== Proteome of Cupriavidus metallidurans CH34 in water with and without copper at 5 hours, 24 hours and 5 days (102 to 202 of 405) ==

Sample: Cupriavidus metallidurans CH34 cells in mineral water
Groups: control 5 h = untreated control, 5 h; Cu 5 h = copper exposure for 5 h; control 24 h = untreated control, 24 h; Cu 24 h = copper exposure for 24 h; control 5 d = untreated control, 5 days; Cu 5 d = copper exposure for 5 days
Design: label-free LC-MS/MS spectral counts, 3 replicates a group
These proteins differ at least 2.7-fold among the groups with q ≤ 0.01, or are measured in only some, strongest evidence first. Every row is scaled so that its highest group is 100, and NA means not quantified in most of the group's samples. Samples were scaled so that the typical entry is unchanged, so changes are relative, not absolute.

mmfD (Secreted protein (Tn6048)): control 5 h = 10, Cu 5 h = 5, control 24 h = 65, Cu 24 h = NA, control 5 d = 100, Cu 5 d = 23; Rmet_0996 (Peptidase S8 and S53, subtilisin, kexin, sedolisin): control 5 h = 47, Cu 5 h = 72, control 24 h = 97, Cu 24 h = 100, control 5 d = 58, Cu 5 d = 14; plcN (Phospholipase C): control 5 h = 79, Cu 5 h = 80, control 24 h = 70, Cu 24 h = 100, control 5 d = 36, Cu 5 d = 36; acrA (Multidrug efflux system): control 5 h = 68, Cu 5 h = 89, control 24 h = 69, Cu 24 h = 100, control 5 d = 26, Cu 5 d = 33; h (Glutathione S-transferase): control 5 h = 81, Cu 5 h = 100, control 24 h = 50, Cu 24 h = 13, control 5 d = 100, Cu 5 d = 80; ispH (4-hydroxy-3-methylbut-2-enyl diphosphate reductase): control 5 h = 13, Cu 5 h = 20, control 24 h = 13, Cu 24 h = NA, control 5 d = 11, Cu 5 d = 100; Rmet_3896 (Thiamine pyrophosphate(TPP)-requiring enzyme): control 5 h = 43, Cu 5 h = 82, control 24 h = 9, Cu 24 h = 64, control 5 d = 26, Cu 5 d = 100; Rmet_0890 (Adenine deaminase): control 5 h = 61, Cu 5 h = 73, control 24 h = 68, Cu 24 h = 7, control 5 d = 100, Cu 5 d = 85; fdhB (Formate dehydrogenase iron-sulfur subunit): control 5 h = 48, Cu 5 h = 10, control 24 h = 67, Cu 24 h = NA, control 5 d = 100, Cu 5 d = 71; dmpC (2-hydroxymuconic semialdehyde dehydrogenase (HMSD)(Protein belongs to CMGI-2)): control 5 h = 100, Cu 5 h = 57, control 24 h = 68, Cu 24 h = NA, control 5 d = 71, Cu 5 d = 10; fliC2 (Flagellin): control 5 h = NA, Cu 5 h = 3, control 24 h = NA, Cu 24 h = 23, control 5 d = 11, Cu 5 d = 100; coxL (Putative carbon-monoxide dehydrogenase, large subunt): control 5 h = 76, Cu 5 h = 44, control 24 h = 100, Cu 24 h = 26, control 5 d = 90, Cu 5 d = 27; Rmet_2035 (Putative transcriptional regulator (ScpB/YpuH-like)): control 5 h = 28, Cu 5 h = 35, control 24 h = 40, Cu 24 h = 11, control 5 d = 72, Cu 5 d = 100.
copR1 (CopR regulator from the two components sensor/regulator family involved in Cu(II)/Cu(I) resistance): control 5 h = NA, Cu 5 h = NA, control 24 h = NA, Cu 24 h = NA, control 5 d = 8, Cu 5 d = 100; lapB (Lipopolysaccharide assembly protein B): control 5 h = 7, Cu 5 h = 28, control 24 h = 39, Cu 24 h = 35, control 5 d = 100, Cu 5 d = 49; Rmet_1047 (CP_ATPgrasp_1 domain-containing protein): control 5 h = 31, Cu 5 h = 20, control 24 h = 100, Cu 24 h = 20, control 5 d = 72, Cu 5 d = 23; Rmet_5012 (Cupin_2 domain-containing protein): control 5 h = 53, Cu 5 h = 14, control 24 h = 100, Cu 24 h = 13, control 5 d = 91, Cu 5 d = 13; Rmet_4638 (Putative Glycosyl hydrolase, BNR repeat protein): control 5 h = 31, Cu 5 h = 25, control 24 h = 67, Cu 24 h = 12, control 5 d = 100, Cu 5 d = 29; Rmet_0177 (Putative NAD-dependent epimerase/dehydratase): control 5 h = 57, Cu 5 h = 52, control 24 h = 89, Cu 24 h = 56, control 5 d = 100, Cu 5 d = 13; Rmet_3219 (Carbohydrate-binding family V/XII): control 5 h = 100, Cu 5 h = 80, control 24 h = 84, Cu 24 h = 72, control 5 d = 94, Cu 5 d = 24; Rmet_2242 (Uncharacterized protein): control 5 h = 100, Cu 5 h = 68, control 24 h = 97, Cu 24 h = 24, control 5 d = 9, Cu 5 d = NA; bzdA (Benzoate-CoA ligase family): control 5 h = 100, Cu 5 h = 10, control 24 h = 98, Cu 24 h = NA, control 5 d = NA, Cu 5 d = NA; Rmet_0550 (PPK2 domain-containing protein): control 5 h = 100, Cu 5 h = 97, control 24 h = 54, Cu 24 h = 38, control 5 d = 13, Cu 5 d = 57; Rmet_5308 (zf-TFIIB domain-containing protein): control 5 h = 9, Cu 5 h = NA, control 24 h = 19, Cu 24 h = 26, control 5 d = NA, Cu 5 d = 100; gdhB (Glutamate dehydrogenase): control 5 h = 48, Cu 5 h = 33, control 24 h = 94, Cu 24 h = 27, control 5 d = 100, Cu 5 d = 32; grxC (Glutaredoxin): control 5 h = 59, Cu 5 h = 80, control 24 h = 11, Cu 24 h = 100, control 5 d = 16, Cu 5 d = 62.
Rmet_0147 (Peptidase family M48): control 5 h = 26, Cu 5 h = 13, control 24 h = 38, Cu 24 h = NA, control 5 d = 100, Cu 5 d = 12; cstA (Starvation-induced protein involved in peptide utilization during carbon starvation): control 5 h = 100, Cu 5 h = 58, control 24 h = 11, Cu 24 h = NA, control 5 d = 78, Cu 5 d = 68; rseB (Anti-sigma factor, negative regulator of sigma24 activity): control 5 h = 73, Cu 5 h = 95, control 24 h = 100, Cu 24 h = 32, control 5 d = 56, Cu 5 d = 22; Rmet_1852 (Acyl-CoA dehydrogenase): control 5 h = 72, Cu 5 h = 32, control 24 h = 33, Cu 24 h = 12, control 5 d = 26, Cu 5 d = 100; Rmet_5007 (Cell envelope biogenesis protein TolA): control 5 h = 60, Cu 5 h = 100, control 24 h = 23, Cu 24 h = 58, control 5 d = 6, Cu 5 d = 14; Rmet_0024 (Carboxypeptidase G2 (CPDG2)): control 5 h = 100, Cu 5 h = 97, control 24 h = 89, Cu 24 h = 78, control 5 d = 11, Cu 5 d = 45; putA (Bifunctional protein PutA): control 5 h = 34, Cu 5 h = 22, control 24 h = 73, Cu 24 h = 22, control 5 d = 100, Cu 5 d = 57; Rmet_3042 (WYL domain-containing protein): control 5 h = 10, Cu 5 h = 32, control 24 h = 73, Cu 24 h = 95, control 5 d = 83, Cu 5 d = 100; folE2-2 (GTP cyclohydrolase FolE2 2): control 5 h = NA, Cu 5 h = NA, control 24 h = NA, Cu 24 h = NA, control 5 d = 9, Cu 5 d = 100; Rmet_3905 (UPF0229 protein Rmet_3905): control 5 h = 61, Cu 5 h = 100, control 24 h = 59, Cu 24 h = 47, control 5 d = 24, Cu 5 d = 13; rseA (Anti-sigma factor, negative regulator of sigma24 activity): control 5 h = 46, Cu 5 h = 31, control 24 h = 100, Cu 24 h = 16, control 5 d = 55, Cu 5 d = 11; cysN (Sulfate adenylyltransferase): control 5 h = 21, Cu 5 h = 54, control 24 h = 12, Cu 24 h = 27, control 5 d = 30, Cu 5 d = 100; Rmet_2613 (Alkaline phosphatase): control 5 h = 32, Cu 5 h = 39, control 24 h = 46, Cu 24 h = 100, control 5 d = 16, Cu 5 d = 11.
cfa (Cyclopropane-fatty-acyl-phospholipid synthase): control 5 h = 62, Cu 5 h = 83, control 24 h = 21, Cu 24 h = 55, control 5 d = 25, Cu 5 d = 100; pilU (PilU, Type IV pilus twitching motility protein): control 5 h = 100, Cu 5 h = 71, control 24 h = 55, Cu 24 h = 97, control 5 d = 19, Cu 5 d = 82; Rmet_0802 (Putative ABC-type transporter glycine betaine/L-proline transporter, ATPase subunit, ATPase component: QAT family): control 5 h = 64, Cu 5 h = 79, control 24 h = 11, Cu 24 h = 99, control 5 d = 30, Cu 5 d = 100; tmoA (Toluene-4-monooxygenase system protein A (Belongs to CMGI-2)): control 5 h = 100, Cu 5 h = 43, control 24 h = 13, Cu 24 h = 9, control 5 d = NA, Cu 5 d = 31; Rmet_4357 (Transcriptional regulator, HTH GntR): control 5 h = 9, Cu 5 h = 9, control 24 h = 18, Cu 24 h = 41, control 5 d = 100, Cu 5 d = 47; rnc (Ribonuclease 3): control 5 h = 35, Cu 5 h = 31, control 24 h = 21, Cu 24 h = 15, control 5 d = 100, Cu 5 d = 92; Rmet_4870 (Glutamate carboxypeptidase, metallopeptidase): control 5 h = 100, Cu 5 h = 54, control 24 h = 98, Cu 24 h = 37, control 5 d = 85, Cu 5 d = 14; ppd (Phosphonopyruvate decarboxylase): control 5 h = 82, Cu 5 h = 100, control 24 h = 42, Cu 24 h = 13, control 5 d = 73, Cu 5 d = 88; Rmet_4782 (Putative aldo/keto reductase, oxydireductase): control 5 h = 38, Cu 5 h = 14, control 24 h = 82, Cu 24 h = 18, control 5 d = 100, Cu 5 d = 21; dnaJ (Chaperone protein DnaJ): control 5 h = 100, Cu 5 h = 49, control 24 h = 54, Cu 24 h = 15, control 5 d = 42, Cu 5 d = 17; Rmet_0385 (Acyl-CoA dehydrogenase): control 5 h = 69, Cu 5 h = 55, control 24 h = 65, Cu 24 h = 23, control 5 d = 97, Cu 5 d = 100; Rmet_6090 (Histone-like bacterial DNA-binding protein (Bph2)): control 5 h = 52, Cu 5 h = 53, control 24 h = 51, Cu 24 h = 27, control 5 d = 100, Cu 5 d = 79; acpP (Acyl carrier protein): control 5 h = 21, Cu 5 h = 22, control 24 h = 16, Cu 24 h = 21, control 5 d = 100, Cu 5 d = 97.
czcB (Cobalt-zinc-cadmium resistance protein CzcB): control 5 h = 100, Cu 5 h = 83, control 24 h = 89, Cu 24 h = 66, control 5 d = 33, Cu 5 d = 24; copI (Blue (Type 1) copper domain protein, CopI putative oxido-reductase protein involved in Cu(II)/Cu(I) resistance): control 5 h = NA, Cu 5 h = NA, control 24 h = NA, Cu 24 h = NA, control 5 d = 16, Cu 5 d = 100; rpoR (RNA polymerase sigma R factor (ECF)): control 5 h = 11, Cu 5 h = 12, control 24 h = 11, Cu 24 h = NA, control 5 d = 100, Cu 5 d = 60; metE (5-methyltetrahydropteroyltriglutamate--homocysteine methyltransferase): control 5 h = 67, Cu 5 h = 70, control 24 h = 28, Cu 24 h = 66, control 5 d = 26, Cu 5 d = 100; Rmet_2373 (Uncharacterized protein): control 5 h = 33, Cu 5 h = 22, control 24 h = 100, Cu 24 h = 20, control 5 d = 57, Cu 5 d = 13; Rmet_6287 (Lipoprotein transmembrane): control 5 h = 66, Cu 5 h = 68, control 24 h = 81, Cu 24 h = 100, control 5 d = 27, Cu 5 d = 24; orn (Oligoribonuclease): control 5 h = 18, Cu 5 h = 82, control 24 h = 73, Cu 24 h = 89, control 5 d = 100, Cu 5 d = 88; Rmet_0985 (N-acetyltransferase (GCN5-related)): control 5 h = 44, Cu 5 h = 37, control 24 h = 46, Cu 24 h = 14, control 5 d = 100, Cu 5 d = 72; Rmet_2107 (HTH cro/C1-type domain-containing protein): control 5 h = 87, Cu 5 h = 75, control 24 h = 61, Cu 24 h = 100, control 5 d = 26, Cu 5 d = 57; hpnN (Putative transporter, exporter RND family): control 5 h = 44, Cu 5 h = 55, control 24 h = 46, Cu 24 h = 17, control 5 d = 100, Cu 5 d = 56; pilM (Type IV pilus assembly protein PilM): control 5 h = 65, Cu 5 h = 58, control 24 h = 65, Cu 24 h = 100, control 5 d = 15, Cu 5 d = 80; rpmI (Large ribosomal subunit protein bL35): control 5 h = 49, Cu 5 h = 100, control 24 h = 32, Cu 24 h = 57, control 5 d = 15, Cu 5 d = 44; rpmG (Large ribosomal subunit protein bL33): control 5 h = 50, Cu 5 h = 100, control 24 h = 32, Cu 24 h = 26, control 5 d = 39, Cu 5 d = 26.
hmvC (Heavy metal cation tricomponent efflux outer membrane porin HmvC (CzcC-like)): control 5 h = 20, Cu 5 h = 31, control 24 h = 73, Cu 24 h = 79, control 5 d = 89, Cu 5 d = 100; Rmet_2742 (Putative pre-16S rRNA nuclease): control 5 h = 11, Cu 5 h = 34, control 24 h = 13, Cu 24 h = 21, control 5 d = 44, Cu 5 d = 100; nrdJ (Vitamin B12-dependent ribonucleotide reductase): control 5 h = 28, Cu 5 h = 22, control 24 h = 44, Cu 24 h = 30, control 5 d = 98, Cu 5 d = 100; Rmet_2047 (AFG1-like ATPase): control 5 h = 67, Cu 5 h = 55, control 24 h = 94, Cu 24 h = 18, control 5 d = 100, Cu 5 d = 65; Rmet_4756 (17kDa_Anti_2 domain-containing protein): control 5 h = 72, Cu 5 h = 92, control 24 h = 85, Cu 24 h = 100, control 5 d = 70, Cu 5 d = 23; petA (Ubiquinol-cytochrome c reductase iron-sulfur subunit): control 5 h = 100, Cu 5 h = 92, control 24 h = 78, Cu 24 h = 53, control 5 d = 74, Cu 5 d = 23; Rmet_3207 (Aldehyde dehydrogenase (NAD(+))): control 5 h = 25, Cu 5 h = 13, control 24 h = 66, Cu 24 h = NA, control 5 d = 100, Cu 5 d = NA; Rmet_0077 (Ferritin-like domain-containing protein): control 5 h = 17, Cu 5 h = 18, control 24 h = 11, Cu 24 h = 50, control 5 d = 28, Cu 5 d = 100; Rmet_6396 (Uncharacterized protein): control 5 h = 37, Cu 5 h = 10, control 24 h = 10, Cu 24 h = NA, control 5 d = 100, Cu 5 d = 46; Rmet_5352 (Uncharacterized protein): control 5 h = 82, Cu 5 h = 17, control 24 h = 100, Cu 24 h = NA, control 5 d = 93, Cu 5 d = 29; gstN (Glutathione s-transferase protein): control 5 h = 100, Cu 5 h = 87, control 24 h = 89, Cu 24 h = 95, control 5 d = 23, Cu 5 d = 90; Rmet_0871 (Methyltranfer_dom domain-containing protein): control 5 h = 27, Cu 5 h = 18, control 24 h = 100, Cu 24 h = NA, control 5 d = 43, Cu 5 d = 55; Rmet_5780 (VIT family protein): control 5 h = 19, Cu 5 h = 42, control 24 h = 86, Cu 24 h = 42, control 5 d = 100, Cu 5 d = 55.
zapA (Cell division protein zapA): control 5 h = 14, Cu 5 h = 36, control 24 h = 33, Cu 24 h = 100, control 5 d = 40, Cu 5 d = 32; pilH (Type IV pilus response regulator PilH): control 5 h = 58, Cu 5 h = 68, control 24 h = 21, Cu 24 h = 100, control 5 d = 20, Cu 5 d = 99; Rmet_0980 (Lipoprotein transmembrane): control 5 h = 70, Cu 5 h = 65, control 24 h = 100, Cu 24 h = 14, control 5 d = 63, Cu 5 d = 19; ptxD (Phosphonate dehydrogenase (NAD-dependent phosphite dehydrogenase)): control 5 h = 79, Cu 5 h = 81, control 24 h = 35, Cu 24 h = 37, control 5 d = 26, Cu 5 d = 100; Rmet_5386 (Lipoprotein): control 5 h = 23, Cu 5 h = 40, control 24 h = 70, Cu 24 h = 100, control 5 d = NA, Cu 5 d = NA; Rmet_2608 (GatB/YqeY domain-containing protein): control 5 h = 16, Cu 5 h = 19, control 24 h = 11, Cu 24 h = 53, control 5 d = 74, Cu 5 d = 100; nrdA (Ribonucleoside-diphosphate reductase): control 5 h = 75, Cu 5 h = 62, control 24 h = 44, Cu 24 h = 31, control 5 d = 55, Cu 5 d = 100; bcsG (Putative endoglucanase involved in cellulose biosynthesis): control 5 h = 33, Cu 5 h = 33, control 24 h = 100, Cu 24 h = 30, control 5 d = 53, Cu 5 d = 12; Rmet_0137 (Copper chaperone PCu(A)C): control 5 h = 87, Cu 5 h = 40, control 24 h = 94, Cu 24 h = 33, control 5 d = 100, Cu 5 d = 54; rpsS (Small ribosomal subunit protein uS19): control 5 h = 72, Cu 5 h = 100, control 24 h = 32, Cu 24 h = 39, control 5 d = 26, Cu 5 d = 68; Rmet_3487 (Tetratricopeptide repeat protein): control 5 h = 80, Cu 5 h = 89, control 24 h = 99, Cu 24 h = 23, control 5 d = 100, Cu 5 d = 93; Rmet_0462 (Permease of the Major Facilitator Superfamily): control 5 h = 100, Cu 5 h = 52, control 24 h = 74, Cu 24 h = 32, control 5 d = 55, Cu 5 d = 34; pdxJ (Pyridoxine 5'-phosphate synthase): control 5 h = 100, Cu 5 h = 87, control 24 h = 24, Cu 24 h = 12, control 5 d = 64, Cu 5 d = 68.
Rmet_2622 (Putative carboxymethylenebutenolidase (Dienelactone hydrolase)): control 5 h = 84, Cu 5 h = 47, control 24 h = 100, Cu 24 h = 56, control 5 d = 52, Cu 5 d = 29; clpA (ATPase and specificity subunit of ClpA-ClpP ATP-dependent serine protease, chaperone activity): control 5 h = 35, Cu 5 h = 23, control 24 h = 30, Cu 24 h = 26, control 5 d = 42, Cu 5 d = 100; Rmet_1061 (Acyl-CoA synthetase): control 5 h = 73, Cu 5 h = 49, control 24 h = 100, Cu 24 h = 24, control 5 d = 100, Cu 5 d = 81; phnD (Phosphonate/organophosphate ester transporter subunit periplasmic binding component of ABC superfamily): control 5 h = 100, Cu 5 h = 85, control 24 h = 40, Cu 24 h = 99, control 5 d = NA, Cu 5 d = 35; hpnH (Putative hopanoid biosynthesis associated radical SAM protein): control 5 h = NA, Cu 5 h = NA, control 24 h = NA, Cu 24 h = NA, control 5 d = 11, Cu 5 d = 100; Rmet_3424 (Cytochrome c551/c552 h16_A3570): control 5 h = 39, Cu 5 h = 20, control 24 h = 100, Cu 24 h = NA, control 5 d = 70, Cu 5 d = 26; atpF (ATP synthase subunit b): control 5 h = 22, Cu 5 h = 40, control 24 h = 18, Cu 24 h = 37, control 5 d = 41, Cu 5 d = 100; Rmet_5070 (O-methyltransferase, family 2): control 5 h = 28, Cu 5 h = 21, control 24 h = 59, Cu 24 h = 14, control 5 d = 100, Cu 5 d = 28; frmC (S-formylglutathione hydrolase): control 5 h = 48, Cu 5 h = 20, control 24 h = 69, Cu 24 h = 15, control 5 d = 100, Cu 5 d = 61; Rmet_0578 (ABC_trans_aux domain-containing protein): control 5 h = 20, Cu 5 h = 33, control 24 h = 70, Cu 24 h = 100, control 5 d = 53, Cu 5 d = 50.